## Cerebrospinal fluid proteome of wild-type and 5xFAD mice treated with anti-CD38 or isotype control antibody

Cerebrospinal fluid was drawn from the cisterna magna of adult female mice. Three groups were compared: wild-type mice given PBS, and 5xFAD mice given either an isotype control rat IgG2a antibody or an anti-CD38 antibody (clone NIMR5). 5xFAD mice carry human APP and PSEN1 transgenes with five familial Alzheimer's mutations and develop early amyloid plaques with glial activation. CD38 is an NAD-consuming ectoenzyme found on activated T cells and other immune cells, and antibodies against it are used to modulate immune responses.

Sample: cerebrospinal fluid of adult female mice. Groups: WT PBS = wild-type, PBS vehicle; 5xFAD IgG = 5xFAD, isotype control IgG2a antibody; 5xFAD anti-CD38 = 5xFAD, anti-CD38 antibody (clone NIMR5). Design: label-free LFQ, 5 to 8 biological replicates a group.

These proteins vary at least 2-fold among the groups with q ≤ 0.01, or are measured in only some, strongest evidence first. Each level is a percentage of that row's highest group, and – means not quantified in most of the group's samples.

Gene name,Protein,WT PBS,5xFAD IgG,5xFAD anti-CD38
Serpina3n,Serine protease inhibitor A3N,9,91,100
Man2b1,Lysosomal alpha-mannosidase,7,72,100
Ctsb,Cathepsin B,6,68,100
Ly86,Lymphocyte antigen 86,11,100,92
Lag3,Lymphocyte activation gene 3 protein,11,95,100
Ctsz,Cathepsin Z,8,92,100
Cd14,Monocyte differentiation antigen CD14,10,77,100
Trem2,Triggering receptor expressed on myeloid cells 2,12,84,100
Ctsa,Lysosomal protective protein,17,88,100
Csf1r,Macrophage colony-stimulating factor 1 receptor,16,83,100
C4b,Complement C4-B,19,97,100
Plxdc2,Plexin domain-containing protein 2,21,70,100
Apoe,Apolipoprotein E,21,82,100
Chi3l1,Chitinase-3-like protein 1,18,88,100
Ctsd,Cathepsin D,39,100,83

The proteins that vary most are markers of activated microglia and reactive glia, such as Trem2, Cd14, Csf1r, Apoe, Chi3l1 and Serpina3n, together with lysosomal cathepsins and mannosidase. In wild-type fluid most sit at roughly a twentieth to a fifth of their highest level (Cathepsin D at about two-fifths), and they are high in both 5xFAD groups, so genotype separates the groups far more than antibody treatment does. Fluid collected by cisterna magna puncture can carry traces of blood, which may add variability between animals.